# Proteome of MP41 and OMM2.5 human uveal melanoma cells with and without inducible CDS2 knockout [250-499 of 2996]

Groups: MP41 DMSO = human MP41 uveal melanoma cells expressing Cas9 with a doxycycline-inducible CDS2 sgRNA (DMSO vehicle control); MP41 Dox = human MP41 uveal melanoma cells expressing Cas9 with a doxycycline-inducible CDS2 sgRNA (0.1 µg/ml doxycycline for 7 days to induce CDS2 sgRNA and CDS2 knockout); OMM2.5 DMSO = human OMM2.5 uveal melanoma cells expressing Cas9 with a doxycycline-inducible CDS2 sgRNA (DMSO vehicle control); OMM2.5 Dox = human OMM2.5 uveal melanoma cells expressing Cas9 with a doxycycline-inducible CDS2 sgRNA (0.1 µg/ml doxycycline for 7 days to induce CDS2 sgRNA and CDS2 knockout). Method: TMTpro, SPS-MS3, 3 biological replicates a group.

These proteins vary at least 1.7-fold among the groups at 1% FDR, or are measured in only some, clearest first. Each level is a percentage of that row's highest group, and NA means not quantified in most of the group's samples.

| gene name | protein | MP41 DMSO | MP41 Dox | OMM2.5 DMSO | OMM2.5 Dox |
| --- | --- | --- | --- | --- | --- |
| PLD3 | 5'-3' exonuclease PLD3 | 100 | 100 | 14 | 20 |
| LAMB1 | Laminin subunit beta-1 | 3 | 4 | 100 | 85 |
| CASP8 | Caspase-8 | 16 | 19 | 100 | 98 |
| CIT | Citron Rho-interacting kinase | 100 | 83 | 25 | 14 |
| PDE4D | 3',5'-cyclic-AMP phosphodiesterase 4D | 97 | 100 | 14 | 13 |
| REEP6 | Receptor expression-enhancing protein 6 | 14 | 17 | 71 | 100 |
| CASP10 | Caspase-10 | 15 | 21 | 81 | 100 |
| LIMD1 | LIM domain-containing protein 1 | 100 | 96 | 16 | 13 |
| ELOVL2 | Very long chain fatty acid elongase 2 | 100 | 72 | 11 | 8 |
| INPP5F | Phosphatidylinositide phosphatase SAC2 | 15 | 14 | 100 | 85 |
| AFAP1 | Actin filament-associated protein 1 | 14 | 17 | 100 | 76 |
| CTSC | Dipeptidyl peptidase 1 | 15 | 15 | 66 | 100 |
| GRB10 | Growth factor receptor-bound protein 10 | 7 | 14 | 58 | 100 |
| PRC1 | Protein regulator of cytokinesis 1 | 100 | 94 | 40 | 11 |
| TBC1D4 | TBC1 domain family member 4 | 18 | 17 | 100 | 86 |
| MLIP | Muscular LMNA-interacting protein | 85 | 100 | 8 | 9 |
| INCENP | Inner centromere protein | 100 | 86 | 39 | 10 |
| CAV1 | Caveolin-1 | 9 | 12 | 74 | 100 |
| HSPB2 | Heat shock protein beta-2 | 11 | 13 | 61 | 100 |
| GNAO1 | Guanine nucleotide-binding protein G(o) subunit alpha | 91 | 100 | 15 | 14 |
| OXLD1 | Oxidoreductase-like domain-containing protein 1 | 11 | 15 | 71 | 100 |
| BCL2 | Apoptosis regulator Bcl-2 | 89 | 100 | 15 | 29 |
| SYNGR2 | Synaptogyrin-2 | 18 | 11 | 73 | 100 |
| CDC25C | M-phase inducer phosphatase 3 | 100 | 77 | 50 | 12 |
| MLKL | Mixed lineage kinase domain-like protein | 9 | 12 | 100 | 92 |
| CKAP2L | Cytoskeleton-associated protein 2-like | 100 | 98 | 69 | 12 |
| CRACD | Capping protein-inhibiting regulator of actin dynamics | 94 | 100 | 15 | 15 |
| NLRX1 | NLR family member X1 | 15 | 19 | 78 | 100 |
| MPP1 | 55 kDa erythrocyte membrane protein | 97 | 100 | 22 | 16 |
| CLSPN | Claspin | 100 | 78 | 46 | 12 |
| MYOF | Myoferlin | 13 | 13 | 84 | 100 |
| PCBD1 | Pterin-4-alpha-carbinolamine dehydratase | 15 | 20 | 91 | 100 |
| NTHL1 | Endonuclease III-like protein 1 | 100 | 91 | 17 | 11 |
| ORC6 | Origin recognition complex subunit 6 | 100 | 83 | 39 | 13 |
| SPAG5 | Sperm-associated antigen 5 | 100 | 69 | 44 | 14 |
| MKI67 | Proliferation marker protein Ki-67 | 100 | 73 | 38 | 11 |
| TRIT1 | tRNA dimethylallyltransferase | 100 | 99 | 21 | 18 |
| PALMD | Palmdelphin | 100 | 96 | 11 | 13 |
| KIFC1 | Kinesin-like protein KIFC1 | 100 | 89 | 43 | 14 |
| EOGT | EGF domain-specific O-linked N-acetylglucosamine transferase | 20 | 16 | 79 | 100 |
| HCFC2 | Host cell factor 2 | 100 | 95 | 28 | 16 |
| DHFR | Dihydrofolate reductase | 100 | 79 | 68 | 14 |
| BNIP3 | BCL2/adenovirus E1B 19 kDa protein-interacting protein 3 | 100 | 63 | 17 | 14 |
| KIF18B | Kinesin-like protein KIF18B | 100 | 99 | 49 | 16 |
| CCNB2 | G2/mitotic-specific cyclin-B2 | 97 | 100 | 70 | 13 |
| BIN1 | Myc box-dependent-interacting protein 1 | 16 | 18 | 100 | 94 |
| SNAP47 | Synaptosomal-associated protein 47 | 18 | 21 | 100 | 91 |
| SYNE3 | Nesprin-3 | 100 | 100 | 14 | 17 |
| EURL | Protein EURL homolog | 82 | 100 | 11 | 24 |
| ARHGAP10 | Rho GTPase-activating protein 10 | 13 | 15 | 100 | 87 |
| CPS1 | Carbamoyl-phosphate synthase [ammonia], mitochondrial | 18 | 20 | 90 | 100 |
| PTS | 6-pyruvoyl tetrahydrobiopterin synthase | 16 | 18 | 100 | 95 |
| KIF20A | Kinesin-like protein KIF20A | 100 | 87 | 54 | 13 |
| TST | Thiosulfate sulfurtransferase | 15 | 18 | 66 | 100 |
| RAB39A | Ras-related protein Rab-39A | 9 | 16 | 100 | 99 |
| FSCN1 | Fascin | 10 | 10 | 82 | 100 |
| ACSF3 | Malonate--CoA ligase ACSF3, mitochondrial | 16 | 20 | 83 | 100 |
| AHNAK | Neuroblast differentiation-associated protein AHNAK | 90 | 100 | 9 | 16 |
| LIN7A | Protein lin-7 homolog A | 13 | 14 | 100 | 89 |
| PTER | N-acetyltaurine hydrolase | 13 | 11 | 76 | 100 |
| UBE2S | Ubiquitin-conjugating enzyme E2 S | 100 | 77 | 44 | 15 |
| MMS22L | Protein MMS22-like | 100 | 98 | 32 | 15 |
| ECI1 | Enoyl-CoA delta isomerase 1, mitochondrial | 17 | 21 | 68 | 100 |
| GDF15 | Growth/differentiation factor 15 | 10 | 13 | 51 | 100 |
| SLC25A29 | Mitochondrial basic amino acids transporter | 100 | 92 | 23 | 15 |
| RAB23 | Ras-related protein Rab-23 | 98 | 100 | 20 | 20 |
| HSPA1B | Heat shock 70 kDa protein 1B | 96 | 100 | 20 | 19 |
| NSG1 | Neuronal vesicle trafficking-associated protein 1 | 16 | 20 | 73 | 100 |
| KNSTRN | Small kinetochore-associated protein | 100 | 77 | 47 | 14 |
| NFATC4 | Nuclear factor of activated T-cells, cytoplasmic 4 | 15 | 15 | 91 | 100 |
| ENPP1 | Ectonucleotide pyrophosphatase/phosphodiesterase family member 1 | 82 | 100 | 16 | 18 |
| ZHX2 | Zinc fingers and homeoboxes protein 2 | 100 | 93 | 14 | 16 |
| CRYBG3 | Very large A-kinase anchor protein | 100 | 89 | 14 | 14 |
| MAGED1 | Melanoma-associated antigen D1 | 14 | 29 | 70 | 100 |
| SYNM | Synemin | 13 | 16 | 83 | 100 |
| NHERF2 | Na(+)/H(+) exchange regulatory cofactor NHE-RF2 | 14 | 15 | 94 | 100 |
| ADGRE5 | Adhesion G protein-coupled receptor E5 | 12 | 12 | 100 | 95 |
| RACGAP1 | Rac GTPase-activating protein 1 | 100 | 94 | 45 | 12 |
| LIN28B | Protein lin-28 homolog B | 7 | 11 | 88 | 100 |
| AKAP12 | A-kinase anchor protein 12 | 100 | 93 | 16 | 11 |
| FKBP11 | Peptidyl-prolyl cis-trans isomerase FKBP11 | 14 | 16 | 68 | 100 |
| COL9A1 | Collagen alpha-1(IX) chain | 17 | 18 | 100 | 59 |
| KIF2C | Kinesin-like protein KIF2C | 100 | 69 | 51 | 14 |
| VMAC | Vimentin-type intermediate filament-associated coiled-coil protein | 14 | 16 | 76 | 100 |
| WNK1 | Serine/threonine-protein kinase WNK1 | 99 | 100 | 23 | 20 |
| AURKB | Aurora kinase B | 100 | 85 | 58 | 14 |
| MND1 | Meiotic nuclear division protein 1 homolog | 100 | 85 | 44 | 12 |
| SYNPO2 | Synaptopodin-2 | 100 | 77 | 15 | 6 |
| EPS8 | Epidermal growth factor receptor kinase substrate 8 | 100 | 99 | 18 | 19 |
| CNDP1 | Beta-Ala-His dipeptidase | 7 | 10 | 100 | 34 |
| RYBP | RING1 and YY1-binding protein | 100 | 96 | 27 | 17 |
| HOMER3 | Homer protein homolog 3 | 20 | 20 | 99 | 100 |
| KCNAB2 | Voltage-gated potassium channel subunit beta-2 | 100 | 99 | 17 | 19 |
| HIP1 | Huntingtin-interacting protein 1 | 19 | 18 | 100 | 82 |
| SMYD3 | Histone-lysine N-methyltransferase SMYD3 | 16 | 15 | 100 | 77 |
| GALM | Galactose mutarotase | 17 | 17 | 100 | 96 |
| SYTL2 | Synaptotagmin-like protein 2 | 94 | 100 | 16 | 18 |
| SIAE | Sialate O-acetylesterase | 10 | 12 | 56 | 100 |
| SKIC3 | Superkiller complex protein 3 | 98 | 100 | 17 | 21 |
| FAM169A | Soluble lamin-associated protein of 75 kDa | 18 | 19 | 77 | 100 |
| ASL | Argininosuccinate lyase | 19 | 21 | 87 | 100 |
| ITGA3 | Integrin alpha-3 | 16 | 19 | 89 | 100 |
| RRM2 | Ribonucleoside-diphosphate reductase subunit M2 | 100 | 81 | 56 | 16 |
| WLS | Protein wntless homolog | 18 | 15 | 100 | 67 |
| SDSL | Serine dehydratase-like | 16 | 20 | 73 | 100 |
| BLM | RecQ-like DNA helicase BLM | 100 | 91 | 31 | 17 |
| GRK6 | G protein-coupled receptor kinase 6 | 100 | 84 | 24 | 20 |
| CENPP | Centromere protein P | 100 | 97 | 30 | 16 |
| RNF135 | E3 ubiquitin-protein ligase RNF135 | 11 | 11 | 92 | 100 |
| NIN | Ninein | 100 | 96 | 25 | 20 |
| CCNA2 | Cyclin-A2 | 100 | 83 | 55 | 17 |
| DDX11 | ATP-dependent DNA helicase DDX11 | 100 | 85 | 29 | 18 |
| SDC1 | Syndecan-1 | 19 | 15 | 100 | 60 |
| TM7SF3 | Transmembrane 7 superfamily member 3 | 76 | 100 | 19 | 24 |
| AEBP2 | Zinc finger protein AEBP2 | 100 | 78 | 37 | 17 |
| BPNT1 | 3'(2'),5'-bisphosphate nucleotidase 1 | 21 | 19 | 89 | 100 |
| LYPLAL1 | Lysophospholipase-like protein 1 | 18 | 20 | 80 | 100 |
| UFSP1 | Ufm1-specific protease 1 | 18 | 18 | 74 | 100 |
| PCLAF | PCNA-associated factor | 100 | 61 | 71 | 13 |
| UQCC4 | Ubiquinol-cytochrome c reductase complex assembly factor 4 | 24 | 11 | 100 | 69 |
| PEPD | Xaa-Pro dipeptidase | 100 | 67 | 27 | 16 |
| PITPNC1 | Cytoplasmic phosphatidylinositol transfer protein 1 | 19 | 23 | 100 | 92 |
| PEX6 | Peroxisomal ATPase PEX6 | 100 | 98 | 20 | 15 |
| COLGALT2 | Procollagen galactosyltransferase 2 | 21 | 20 | 100 | 86 |
| CDCA2 | Cell division cycle-associated protein 2 | 100 | 85 | 36 | 14 |
| AARS2 | Alanine--tRNA ligase, mitochondrial | 94 | 100 | 21 | 22 |
| SYNGR1 | Synaptogyrin-1 | 84 | 100 | 14 | 18 |
| GPR158 | Metabotropic glycine receptor | 72 | 100 | 14 | 13 |
| RAB5B | Ras-related protein Rab-5B | 20 | 23 | 62 | 100 |
| SRF | Serum response factor | 82 | 100 | 16 | 19 |
| SLC7A8 | Large neutral amino acids transporter small subunit 2 | 10 | 12 | 84 | 100 |
| SEL1L3 | Protein sel-1 homolog 3 | 17 | 26 | 100 | 81 |
| KIF22 | Kinesin-like protein KIF22 | 100 | 97 | 60 | 16 |
| LRRC4B | Leucine-rich repeat-containing protein 4B | 13 | 14 | 100 | 62 |
| MIS18A | Protein Mis18-alpha | 100 | 62 | 66 | 15 |
| MYO6 | Unconventional myosin-VI | 21 | 23 | 92 | 100 |
| STK26 | Serine/threonine-protein kinase 26 | 19 | 24 | 100 | 81 |
| SLC27A1 | Long-chain fatty acid transport protein 1 | 16 | 20 | 88 | 100 |
| NUSAP1 | Nucleolar and spindle-associated protein 1 | 100 | 94 | 59 | 16 |
| FN3K | Fructosamine-3-kinase | 20 | 35 | 89 | 100 |
| TMOD2 | Tropomodulin-2 | 96 | 100 | 18 | 24 |
| ATF3 | Cyclic AMP-dependent transcription factor ATF-3 | 14 | 26 | 18 | 100 |
| GDPD1 | Lysophospholipase D GDPD1 | 16 | 17 | 58 | 100 |
| PLEKHA5 | Pleckstrin homology domain-containing family A member 5 | 100 | 100 | 29 | 21 |
| TNFRSF10B | Tumor necrosis factor receptor superfamily member 10B | 85 | 100 | 17 | 54 |
| CBS | Cystathionine beta-synthase | 12 | 25 | 69 | 100 |
| SCRN3 | Secernin-3 | 22 | 21 | 100 | 99 |
| NBEAL2 | Neurobeachin-like protein 2 | 20 | 23 | 100 | 84 |
| SCLY | Selenocysteine lyase | 18 | 20 | 83 | 100 |
| KLC4 | Kinesin light chain 4 | 86 | 100 | 22 | 26 |
| GTSE1 | G2 and S phase-expressed protein 1 | 100 | 90 | 63 | 19 |
| BMP1 | Bone morphogenetic protein 1 | 88 | 100 | 10 | 9 |
| IFRD1 | Interferon-related developmental regulator 1 | 14 | 18 | 46 | 100 |
| NT5C | 5'(3')-deoxyribonucleotidase, cytosolic type | 20 | 22 | 86 | 100 |
| ACAD11 | Acyl-CoA dehydrogenase family member 11 | 21 | 23 | 59 | 100 |
| CEP55 | Centrosomal protein of 55 kDa | 100 | 93 | 48 | 20 |
| FKBP7 | Peptidyl-prolyl cis-trans isomerase FKBP7 | 90 | 100 | 18 | 29 |
| PLXNC1 | Plexin-C1 | 86 | 100 | 22 | 29 |
| ADAM15 | Disintegrin and metalloproteinase domain-containing protein 15 | 100 | 89 | 21 | 18 |
| ABLIM1 | Actin-binding LIM protein 1 | 20 | 20 | 100 | 85 |
| CD2AP | CD2-associated protein | 100 | 97 | 21 | 22 |
| GMIP | GEM-interacting protein | 22 | 23 | 95 | 100 |
| RAB3B | Ras-related protein Rab-3B | 58 | 100 | 20 | 21 |
| ITPR2 | Inositol 1,4,5-trisphosphate-gated calcium channel ITPR2 | 65 | 100 | 15 | 25 |
| PAM | Peptidyl-glycine alpha-amidating monooxygenase | 100 | 95 | 23 | 21 |
| DSP | Desmoplakin | 17 | 14 | 100 | 75 |
| TOP2A | DNA topoisomerase 2-alpha | 100 | 83 | 54 | 16 |
| CDCA8 | Borealin | 100 | 83 | 44 | 15 |
| USP40 | Ubiquitin carboxyl-terminal hydrolase 40 | 23 | 26 | 100 | 83 |
| PADI2 | Protein-arginine deiminase type-2 | 8 | 13 | 100 | 43 |
| CTSF | Cathepsin F | 84 | 100 | 19 | 23 |
| NSD3 | Histone-lysine N-methyltransferase NSD3 | 100 | 95 | 34 | 23 |
| TPX2 | Targeting protein for Xklp2 | 100 | 85 | 58 | 16 |
| HMBS | Porphobilinogen deaminase | 22 | 24 | 100 | 87 |
| DDR1 | Epithelial discoidin domain-containing receptor 1 | 18 | 23 | 85 | 100 |
| HSF2 | Heat shock factor protein 2 | 16 | 23 | 100 | 54 |
| TMEM101 | Transmembrane protein 101 | 7 | 10 | 90 | 100 |
| ATP8A1 | Phospholipid-transporting ATPase IA | 16 | 23 | 59 | 100 |
| SKIC2 | Superkiller complex protein 2 | 95 | 100 | 20 | 18 |
| SCARF2 | Scavenger receptor class F member 2 | 19 | 23 | 100 | 78 |
| CD109 | CD109 antigen | 9 | 5 | 60 | 100 |
| SOCS6 | Suppressor of cytokine signaling 6 | 100 | 74 | 28 | 17 |
| CRAT | Carnitine O-acetyltransferase | 21 | 27 | 71 | 100 |
| SH3PXD2B | SH3 and PX domain-containing protein 2B | 100 | 94 | 21 | 23 |
| FEN1 | Flap endonuclease 1 | 100 | 99 | 34 | 23 |
| ZFHX4 | Zinc finger homeobox protein 4 | 20 | 23 | 100 | 65 |
| RTTN | Rotatin | 100 | 97 | 29 | 21 |
| FANCD2 | Fanconi anemia group D2 protein | 100 | 78 | 51 | 17 |
| DENND3 | DENN domain-containing protein 3 | 22 | 26 | 100 | 99 |
| FARP2 | FERM, ARHGEF and pleckstrin domain-containing protein 2 | 22 | 24 | 100 | 78 |
| UBE2M | NEDD8-conjugating enzyme Ubc12 | 100 | 90 | 25 | 29 |
| NOL3 | Nucleolar protein 3 | 17 | 13 | 69 | 100 |
| RIOX2 | Ribosomal oxygenase 2 | 100 | 97 | 22 | 19 |
| ECM1 | Extracellular matrix protein 1 | 100 | 65 | 20 | 40 |
| P3H1 | Prolyl 3-hydroxylase 1 | 77 | 100 | 22 | 34 |
| TACC2 | Transforming acidic coiled-coil-containing protein 2 | 23 | 22 | 83 | 100 |
| DNAJC10 | DnaJ homolog subfamily C member 10 | 23 | 26 | 87 | 100 |
| FAM118B | Protein FAM118B | 24 | 27 | 93 | 100 |
| SMCR8 | Guanine nucleotide exchange protein SMCR8 | 22 | 24 | 97 | 100 |
| TMEM109 | Voltage-gated monoatomic cation channel TMEM109 | 91 | 100 | 22 | 28 |
| WDR91 | WD repeat-containing protein 91 | 24 | 25 | 90 | 100 |
| WDR76 | WD repeat-containing protein 76 | 100 | 79 | 66 | 17 |
| KIF18A | Kinesin-like protein KIF18A | 99 | 100 | 70 | 19 |
| TIGD2 | Tigger transposable element-derived protein 2 | 79 | 100 | 20 | 33 |
| SORL1 | Sortilin-related receptor | 15 | 15 | 100 | 51 |
| FOXP4 | Forkhead box protein P4 | 100 | 89 | 30 | 24 |
| YTHDF3 | YTH domain-containing family protein 3 | 100 | 92 | 22 | 22 |
| PLEC | Plectin | 20 | 24 | 90 | 100 |
| NFATC1 | Nuclear factor of activated T-cells, cytoplasmic 1 | 12 | 21 | 100 | 69 |
| DDR2 | Discoidin domain-containing receptor 2 | 16 | 28 | 30 | 100 |
| ARSB | Arylsulfatase B | 91 | 100 | 24 | 31 |
| ST6GAL1 | Beta-galactoside alpha-2,6-sialyltransferase 1 | 20 | 22 | 91 | 100 |
| TOR1AIP2 | Torsin-1A-interacting protein 2 | 24 | 25 | 89 | 100 |
| APLP2 | Amyloid beta precursor like protein 2 | 24 | 26 | 76 | 100 |
| TRMT1L | tRNA (guanine(27)-N(2))-dimethyltransferase | 22 | 26 | 81 | 100 |
| TCEA1 | Transcription elongation factor A protein 1 | 89 | 100 | 23 | 26 |
| TATDN1 | Deoxyribonuclease TATDN1 | 21 | 26 | 81 | 100 |
| FAM111A | Serine protease FAM111A | 100 | 82 | 53 | 19 |
| FKBP5 | Peptidyl-prolyl cis-trans isomerase FKBP5 | 29 | 24 | 100 | 100 |
| CNST | Consortin | 21 | 26 | 85 | 100 |
| PLPP2 | Phospholipid phosphatase 2 | 31 | 14 | 100 | 75 |
| CREB5 | Cyclic AMP-responsive element-binding protein 5 | 16 | 43 | 100 | 94 |
| PMEL | Melanocyte protein PMEL | 80 | 100 | 12 | 13 |
| CDC42EP4 | Cdc42 effector protein 4 | 17 | 24 | 100 | 81 |
| SPAG1 | Sperm-associated antigen 1 | 23 | 27 | 92 | 100 |
| ROBO1 | Roundabout homolog 1 | 96 | 100 | 26 | 27 |
| ATP7A | Copper-transporting ATPase 1 | 100 | 92 | 22 | 22 |
| ETHE1 | Persulfide dioxygenase ETHE1, mitochondrial | 22 | 27 | 54 | 100 |
| TTC13 | Tetratricopeptide repeat protein 13 | 21 | 25 | 92 | 100 |
| CRYAB | Alpha-crystallin B chain | 19 | 24 | 62 | 100 |
| PRICKLE3 | Prickle planar cell polarity protein 3 | 24 | 27 | 100 | 82 |
| ECT2 | Protein ECT2 | 100 | 93 | 68 | 21 |
| PUS3 | tRNA pseudouridine(38/39) synthase | 27 | 25 | 100 | 100 |
| MGST3 | Glutathione S-transferase 3, mitochondrial | 25 | 25 | 64 | 100 |
| SALL4 | Sal-like protein 4 | 100 | 94 | 25 | 22 |
| CAV2 | Caveolin-2 | 21 | 30 | 73 | 100 |
| OTUD3 | OTU domain-containing protein 3 | 100 | 87 | 23 | 21 |
| TBC1D1 | TBC1 domain family member 1 | 24 | 25 | 100 | 83 |
| PCM1 | Pericentriolar material 1 protein | 100 | 95 | 25 | 29 |
| RILPL1 | RILP-like protein 1 | 94 | 100 | 19 | 24 |
| MIGA1 | Mitoguardin 1 | 100 | 72 | 33 | 23 |
| CAMK4 | Calcium/calmodulin-dependent protein kinase type IV | 100 | 87 | 40 | 25 |
| TBC1D8B | TBC1 domain family member 8B | 99 | 100 | 22 | 38 |
| RGS20 | Regulator of G-protein signaling 20 | 100 | 98 | 24 | 31 |
| GANAB | Neutral alpha-glucosidase AB | 90 | 100 | 26 | 36 |
| SMARCD3 | SWI/SNF-related matrix-associated actin-dependent regulator of chromatin subfamily D member 3 | 98 | 100 | 24 | 24 |
| FNBP1L | Formin-binding protein 1-like | 100 | 100 | 28 | 25 |
| PPP2R5D | Serine/threonine-protein phosphatase 2A 56 kDa regulatory subunit delta isoform | 100 | 99 | 29 | 27 |
| KIF23 | Kinesin-like protein KIF23 | 100 | 88 | 61 | 20 |
| HELZ2 | 3'-5' exoribonuclease HELZ2 | 24 | 31 | 100 | 91 |